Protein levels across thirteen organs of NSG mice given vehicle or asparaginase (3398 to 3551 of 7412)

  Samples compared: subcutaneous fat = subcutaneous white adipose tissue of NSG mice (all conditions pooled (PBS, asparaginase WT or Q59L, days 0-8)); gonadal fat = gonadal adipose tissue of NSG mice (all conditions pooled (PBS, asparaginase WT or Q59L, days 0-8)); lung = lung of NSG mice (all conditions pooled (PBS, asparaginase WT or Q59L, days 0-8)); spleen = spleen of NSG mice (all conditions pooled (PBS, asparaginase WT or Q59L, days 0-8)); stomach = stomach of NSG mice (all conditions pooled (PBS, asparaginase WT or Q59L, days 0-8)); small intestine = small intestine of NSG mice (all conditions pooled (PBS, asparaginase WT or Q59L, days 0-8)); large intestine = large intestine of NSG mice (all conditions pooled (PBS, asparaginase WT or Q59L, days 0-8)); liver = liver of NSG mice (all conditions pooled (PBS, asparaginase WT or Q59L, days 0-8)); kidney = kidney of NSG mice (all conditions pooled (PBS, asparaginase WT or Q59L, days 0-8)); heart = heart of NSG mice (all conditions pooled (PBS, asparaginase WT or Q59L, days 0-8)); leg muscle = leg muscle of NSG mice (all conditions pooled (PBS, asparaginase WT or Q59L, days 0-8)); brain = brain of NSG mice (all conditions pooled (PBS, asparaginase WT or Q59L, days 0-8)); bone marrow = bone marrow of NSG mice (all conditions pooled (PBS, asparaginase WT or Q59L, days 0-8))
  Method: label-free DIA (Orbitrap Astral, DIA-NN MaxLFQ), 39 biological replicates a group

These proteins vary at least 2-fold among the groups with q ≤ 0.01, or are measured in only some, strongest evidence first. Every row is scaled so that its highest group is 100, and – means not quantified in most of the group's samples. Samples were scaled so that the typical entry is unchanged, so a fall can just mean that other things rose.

gene name,protein,subcutaneous fat,gonadal fat,lung,spleen,stomach,small intestine,large intestine,liver,kidney,heart,leg muscle,brain,bone marrow
Crlf3,Cytokine receptor-like factor 3,39,36,55,94,22,30,25,31,30,31,–,21,100
Dnase1l1,Deoxyribonuclease-1-like 1,25,27,36,21,–,–,–,–,–,–,100,–,22
Cbfb,Core-binding factor subunit beta,40,31,28,44,21,–,27,31,–,–,100,–,63
Pnp,Purine nucleoside phosphorylase,90,77,43,86,28,34,40,47,68,48,27,21,100
Lpo,Lactoperoxidase,–,–,–,–,–,–,22,–,21,100,–,–,–
Pds5a,Sister chromatid cohesion protein PDS5 homolog A,27,24,71,74,52,83,54,33,33,–,–,21,100
Slc35b2,Adenosine 3'-phospho 5'-phosphosulfate transporter 1,26,26,25,66,61,52,100,30,40,30,–,21,75
Mkrn2,E3 ubiquitin-protein ligase makorin-2,43,46,26,21,22,–,25,32,–,72,100,30,29
Fibp,Acidic fibroblast growth factor intracellular-binding protein,21,24,30,38,38,63,35,24,21,28,–,100,38
Cyp4f17,"Cytochrome P450, family 4, subfamily f, polypeptide 17",53,100,30,40,38,–,30,65,39,–,–,21,–
Rps21,Small ribosomal subunit protein eS21,48,47,29,39,58,68,55,100,66,43,53,21,47
Aven,Cell death regulator Aven,45,47,–,48,20,79,34,60,59,100,–,27,32
Gpld1,Phosphatidylinositol-glycan-specific phospholipase D,100,64,52,32,40,21,22,44,34,67,47,21,40
Ptges,Prostaglandin E synthase,100,100,47,52,24,–,21,–,–,–,–,–,–
Fmnl3,Formin-like protein 3,54,51,100,55,34,–,22,–,31,32,–,21,55
Enah,Protein enabled homolog,24,24,39,24,51,–,44,–,36,83,36,100,21
Mrpl49,Large ribosomal subunit protein mL49,45,43,21,28,37,80,56,62,80,100,44,43,31
Ptk2,Focal adhesion kinase 1,40,40,100,39,41,49,46,32,51,21,25,74,21
Ano6,Anoctamin-6,57,54,100,71,43,75,33,–,54,30,44,21,48
Ppp2cb,Serine/threonine-protein phosphatase 2A catalytic subunit beta isoform,74,72,48,21,33,44,38,42,23,95,80,100,30
Iah1,Isoamyl acetate-hydrolyzing esterase 1 homolog,77,100,49,39,36,–,26,83,100,21,–,22,43
Abcb7,"Iron-sulfur clusters transporter ABCB7, mitochondrial",25,21,40,55,55,31,54,54,51,93,62,100,59
Lnpep,Leucyl-cystinyl aminopeptidase,68,79,61,65,44,33,42,21,32,100,44,48,53
Paip1,Polyadenylate-binding protein-interacting protein 1,25,27,34,23,27,75,30,21,39,56,100,60,26
Rpl19,Large ribosomal subunit protein eL19,27,25,51,100,68,42,52,28,43,28,21,24,98
Rbm7,RNA-binding protein 7,57,53,59,69,82,100,95,44,43,–,–,21,59
Aprt,Adenine phosphoribosyltransferase,27,32,40,55,71,44,63,62,46,49,73,21,100
Lss,Lanosterol synthase,84,100,46,21,67,58,48,95,25,–,–,25,24
Manf,Mesencephalic astrocyte-derived neurotrophic factor,38,33,27,58,60,37,48,100,34,23,37,21,62
Mcpt4,Mast cell protease 4,100,21,–,27,26,–,–,–,–,–,46,–,–
Serpina3n,Serine protease inhibitor A3N,87,100,71,28,27,34,26,71,56,96,65,21,30
Pabpc1,Polyadenylate-binding protein 1,48,59,41,50,59,100,57,86,54,22,21,56,66
Cyb5r1,NADH-cytochrome b5 reductase 1,41,41,35,43,27,–,21,–,26,73,100,78,33
Gna13,Guanine nucleotide-binding protein subunit alpha-13,40,38,90,55,48,69,43,21,37,24,24,100,46
Fxr1,RNA-binding protein FXR1,29,27,33,30,25,26,26,21,27,65,100,31,36
Extl2,Exostosin-like 2,55,47,–,–,21,–,–,–,–,–,–,100,40
Ndufaf6,"NADH dehydrogenase (ubiquinone) complex I, assembly factor 6",31,31,21,29,25,38,35,57,91,89,100,64,31
Nes,Nestin,59,53,100,33,28,42,31,41,74,62,53,21,–
Ccm2,Cerebral cavernous malformations protein 2 homolog,73,100,44,62,21,60,28,41,44,35,–,93,53
Gpam,"Glycerol-3-phosphate acyltransferase 1, mitochondrial",59,98,28,26,36,–,23,100,42,49,31,21,22
Lyrm7,Complex III assembly factor LYRM7,–,–,–,–,–,–,–,22,32,100,41,21,–
Nfia,Nuclear factor 1 A-type,69,62,22,60,50,70,52,100,75,43,–,21,37
F12,Coagulation factor XII,100,71,48,27,21,–,–,62,36,60,54,–,38
Enoph1,Enolase-phosphatase E1,30,36,35,35,33,75,50,21,26,37,56,100,40
Flt4,Vascular endothelial growth factor receptor 3,100,43,26,20,18,–,–,34,30,–,–,–,24
Mknk1,MAP kinase-interacting serine/threonine-protein kinase 1,38,41,–,100,34,–,24,40,–,49,80,21,90
Eed,Polycomb protein EED,36,32,38,66,51,100,67,–,38,–,–,21,99
Trim32,E3 ubiquitin-protein ligase TRIM32,55,46,28,29,33,31,39,28,38,–,34,100,21
Agpat3,1-acyl-sn-glycerol-3-phosphate acyltransferase gamma,85,100,49,47,49,21,22,53,53,77,69,96,24
Abca9,ATP-binding cassette sub-family A member 9,100,50,25,61,25,–,41,69,–,30,–,21,27
Kank4,KN motif and ankyrin repeat domain-containing protein 4,48,42,100,–,21,–,30,–,64,–,–,55,–
Pak3,Serine/threonine-protein kinase PAK 3,56,63,21,97,25,–,24,24,29,29,–,71,100
Aplp2,Amyloid beta precursor like protein 2,56,76,67,31,28,27,36,21,28,32,–,100,39
Nfxl1,"Nuclear transcription factor, X-box binding-like 1",100,28,33,23,39,45,51,39,25,–,59,21,29
Mrps18c,Small ribosomal subunit protein bS18m,–,19,–,–,25,–,57,47,56,100,–,44,–
Colec12,Collectin-12,37,44,100,60,28,–,21,–,–,–,–,–,41
Eps8l3,Epidermal growth factor receptor kinase substrate 8-like protein 3,–,–,–,–,20,100,50,–,–,–,–,–,–
Selenoh,Selenoprotein H,32,24,67,75,34,100,61,32,27,–,–,22,91
Tmem63b,Mechanosensitive cation channel TMEM63B,26,22,98,–,50,–,36,–,40,41,–,100,–
Cmtm6,CKLF-like MARVEL transmembrane domain-containing protein 6,56,61,100,51,65,–,33,44,66,22,–,55,55
Rps15a,Small ribosomal subunit protein uS8,39,38,43,76,59,53,67,54,41,40,22,28,100
Cndp2,Cytosolic non-specific dipeptidase,62,51,36,53,22,25,31,26,100,26,30,32,45
Cops5,COP9 signalosome complex subunit 5,60,59,39,23,41,22,48,31,43,63,100,93,24
Tstd3,Thiosulfate sulfurtransferase/rhodanese-like domain-containing protein 3,–,–,–,–,22,–,32,43,52,100,–,56,–
Trip4,Activating signal cointegrator 1,45,28,32,53,44,100,41,85,54,–,–,22,60
Magi1,"Membrane-associated guanylate kinase, WW and PDZ domain-containing protein 1",25,22,67,22,44,44,31,70,35,27,–,100,–
Pdpk1,3-phosphoinositide-dependent protein kinase 1,29,37,41,53,38,41,36,26,31,22,–,100,55
Clasp1,CLIP-associating protein 1,29,26,54,45,38,35,30,25,22,40,34,100,53
Xpnpep1,Xaa-Pro aminopeptidase 1,35,39,34,51,36,100,39,22,73,47,38,37,61
Rftn1,Raftlin,40,40,76,58,39,–,22,–,22,100,–,56,47
Sh2b2,SH2B adapter protein 2,71,100,–,22,–,–,–,–,–,–,–,28,24
Rps7,Small ribosomal subunit protein eS7,28,39,39,82,48,23,45,100,36,33,30,22,99
Rnmt,mRNA cap guanine-N(7) methyltransferase,29,29,28,50,32,22,44,45,38,25,38,100,50
Tdrp,Testis development-related protein,85,100,22,–,–,–,–,36,83,41,76,55,–
Oscp1,Protein OSCP1,–,–,26,–,22,–,24,–,–,–,–,100,–
Myo18a,Unconventional myosin-XVIIIa,24,22,66,54,58,71,55,43,61,39,60,100,65
Tmed3,Transmembrane emp24 domain-containing protein 3,49,52,22,28,95,–,100,–,–,–,–,–,71
Fdxr,"NADPH:adrenodoxin oxidoreductase, mitochondrial",46,45,32,56,57,22,58,89,49,100,34,62,57
P3h1,Prolyl 3-hydroxylase 1,69,63,34,35,27,100,26,22,31,37,–,–,37
Ints11,Integrator complex subunit 11,22,23,–,89,33,45,31,27,42,–,–,29,100
Ptpn7,Tyrosine-protein phosphatase non-receptor type 7,–,–,22,53,–,–,–,–,–,–,–,–,100
Galnt2,Polypeptide N-acetylgalactosaminyltransferase 2,91,76,70,49,100,–,46,22,27,23,–,27,57
Cdc34,Ubiquitin-conjugating enzyme E2 R1,48,52,–,43,25,–,22,56,33,38,100,25,51
Alox12,Polyunsaturated fatty acid lipoxygenase ALOX12,25,22,67,100,23,–,–,30,26,31,–,–,80
Tomm40l,Mitochondrial import receptor subunit TOM40B,22,22,24,–,44,32,25,–,30,68,–,100,–
Ptma,Prothymosin alpha,30,47,35,36,31,100,66,45,65,41,22,28,56
Hdac6,Protein deacetylase HDAC6,45,55,63,60,39,22,32,48,100,84,45,76,60
Mtfr1l,Mitochondrial fission regulator 1-like,27,36,32,40,23,–,22,32,81,100,62,99,–
Fcgr3,Low affinity immunoglobulin gamma Fc region receptor III,90,39,32,100,–,–,22,–,–,–,–,–,86
Rps4x,Small ribosomal subunit protein eS4,28,31,32,90,51,37,51,53,27,42,22,22,100
Ltv1,Protein LTV1 homolog,32,39,22,58,34,52,41,100,35,40,–,–,44
Lcat,Phosphatidylcholine-sterol acyltransferase,64,60,40,22,–,39,–,100,55,94,43,22,33
Actr1b,Beta-centractin,36,34,69,31,44,–,49,22,50,33,–,100,22
Rif1,Telomere-associated protein RIF1,21,32,49,84,92,88,51,57,48,–,–,48,100
Ilf2,Interleukin enhancer-binding factor 2,50,49,57,87,60,33,65,42,39,25,22,98,100
Lyz2,Lysozyme C-2,–,–,66,26,–,–,–,–,22,–,–,–,100
Myo1e,Unconventional myosin-Ie,32,27,91,57,100,45,76,63,57,35,–,22,51
Snrnp200,U5 small nuclear ribonucleoprotein 200 kDa helicase,35,32,57,83,51,64,54,34,35,22,24,41,100
Slc19a1,Reduced folate transporter,–,–,–,–,–,–,–,–,100,–,–,17,–
Purb,Transcriptional regulator protein Pur-beta,54,52,59,64,35,68,64,38,54,35,22,100,64
Rps28,Small ribosomal subunit protein eS28,35,42,30,38,39,41,45,100,60,40,26,22,48
Sco2,"Protein SCO2 homolog, mitochondrial",39,40,22,37,67,–,50,70,53,100,–,58,42
Phldb1,Pleckstrin homology-like domain family B member 1,98,100,69,37,53,45,55,22,41,75,52,47,–
Pdcd4,Programmed cell death protein 4,26,33,27,48,100,57,94,44,22,–,–,22,56
Ccny,Cyclin-Y,35,40,62,36,27,36,26,22,30,32,–,100,25
Lrrk2,Leucine-rich repeat serine/threonine-protein kinase 2,29,22,100,53,34,–,35,–,60,–,–,41,82
Csnk2b,Casein kinase II subunit beta,48,49,54,22,29,–,50,36,32,47,50,100,29
Aebp1,Adipocyte enhancer-binding protein 1,100,77,67,31,75,34,42,–,22,46,54,–,–
Trappc9,Trafficking protein particle complex subunit 9,39,42,50,62,53,54,49,22,40,24,–,100,62
Rfc1,Replication factor C subunit 1,–,31,30,79,54,81,46,66,50,–,–,22,100
Tmem214,Transmembrane protein 214,28,25,40,57,88,94,71,100,61,–,–,22,49
Ppfibp1,Liprin-beta-1,70,77,100,54,52,37,42,53,69,41,47,22,34
Rabggtb,Geranylgeranyl transferase type-2 subunit beta,39,34,22,35,39,53,37,41,47,93,88,100,31
Uchl3,Ubiquitin carboxyl-terminal hydrolase isozyme L3,29,32,22,23,48,43,28,33,35,100,70,50,28
Mrps30,Large ribosomal subunit protein mL65,38,39,22,31,40,55,54,47,50,100,42,38,35
Guk1,Guanylate kinase,45,41,41,74,50,84,84,22,46,97,23,100,64
Gas8,Dynein regulatory complex subunit 4,–,–,–,–,–,–,–,–,–,22,100,–,–
Adgrl3,Adhesion G protein-coupled receptor L3,–,–,22,–,–,–,–,–,–,–,–,100,–
Tenm4,Teneurin-4,76,100,–,30,22,–,–,–,–,–,–,79,–
Matn2,Matrilin-2,38,48,–,–,100,30,78,–,–,–,–,22,–
Isoc1,Isochorismatase domain-containing protein 1,77,100,41,60,65,39,71,57,46,55,51,22,34
Snx6,Sorting nexin-6,95,77,99,61,75,67,53,41,100,24,22,59,45
Npr3,Atrial natriuretic peptide receptor 3,58,100,94,–,–,–,–,–,22,29,–,–,–
Arhgap31,Rho GTPase-activating protein 31,47,44,100,24,22,33,22,30,34,45,–,34,41
Q8K039,Uncharacterized protein KIAA1143 homolog,57,61,39,28,22,89,74,78,100,74,–,36,25
Otub1,Ubiquitin thioesterase OTUB1,25,32,31,36,26,22,25,25,32,24,28,100,42
Arpin,Arpin,61,54,53,22,62,24,100,36,77,55,39,72,–
Twf1,Twinfilin-1,71,65,63,78,79,100,91,56,80,22,28,56,47
Prkar1a,cAMP-dependent protein kinase type I-alpha regulatory subunit,36,29,42,42,34,30,35,22,22,100,44,66,26
Rps8,Small ribosomal subunit protein eS8,34,41,48,82,62,22,62,80,36,51,26,27,100
Pir,Pirin,68,69,97,29,57,47,55,88,22,89,100,58,34
Eif3j1/Eif3j2,Eukaryotic translation initiation factor 3 subunit J-A,39,43,32,22,38,30,37,100,56,53,90,31,34
Cobl,Protein cordon-bleu,–,–,28,–,45,100,30,23,30,26,90,22,–
Qrsl1,"Glutamyl-tRNA(Gln) amidotransferase subunit A, mitochondrial",32,31,22,27,49,44,55,48,62,100,85,80,23
Cpne2,Copine-2,63,63,32,69,24,22,31,25,–,–,–,43,100
Map7,Ensconsin,31,22,34,–,40,78,94,100,87,45,–,68,–
Dgkh,Diacylglycerol kinase eta,32,27,59,24,32,–,36,–,–,–,–,100,22
Polr2j,DNA-directed RNA polymerase II subunit RPB11,31,34,22,–,26,100,44,38,39,–,–,25,32
Pkp1,Plakophilin-1,–,–,–,–,100,–,8,–,–,–,–,–,–
Kctd12b,Potassium channel tetramerisation domain containing 12b,83,89,26,100,35,–,22,–,43,57,–,29,53
Pde3b,"cGMP-inhibited 3',5'-cyclic phosphodiesterase 3B",72,89,29,25,–,–,22,23,100,–,–,–,33
Mcmbp,Mini-chromosome maintenance complex-binding protein,34,37,48,82,51,–,51,31,27,–,–,22,100
Mmrn2,Multimerin-2,58,52,100,27,30,32,25,–,96,82,43,22,23
Napa,Alpha-soluble NSF attachment protein,47,51,28,27,34,22,33,31,34,24,37,100,27
Spg7,Mitochondrial inner membrane m-AAA protease component paraplegin,29,34,22,33,53,53,50,38,48,100,47,64,29
Bnip2,BCL2/adenovirus E1B 19 kDa protein-interacting protein 2,44,42,100,49,30,–,22,–,–,–,–,63,46
Carhsp1,Calcium-regulated heat stable protein 1,93,100,46,47,44,25,66,67,36,34,22,38,49
Nck2,Cytoplasmic protein NCK2,30,32,83,63,70,76,67,22,49,40,58,100,29
Rps6ka5,Ribosomal protein S6 kinase alpha-5,56,47,52,47,32,32,22,–,–,–,–,100,63
Ogt,UDP-N-acetylglucosamine--peptide N-acetylglucosaminyltransferase 110 kDa subunit,23,26,29,40,32,36,24,23,26,22,23,100,41
Cnpy4,Protein canopy homolog 4,100,74,51,23,36,57,48,51,46,29,42,24,22
Ppp2r5c,Serine/threonine-protein phosphatase 2A 56 kDa regulatory subunit gamma isoform,23,23,43,80,34,73,35,–,22,–,–,100,69
Camkk1,Calcium/calmodulin-dependent protein kinase kinase 1,–,–,–,–,17,–,–,–,–,–,–,100,–
Ufd1,Ubiquitin recognition factor in ER-associated degradation protein 1,43,49,31,34,22,37,24,50,30,56,100,47,45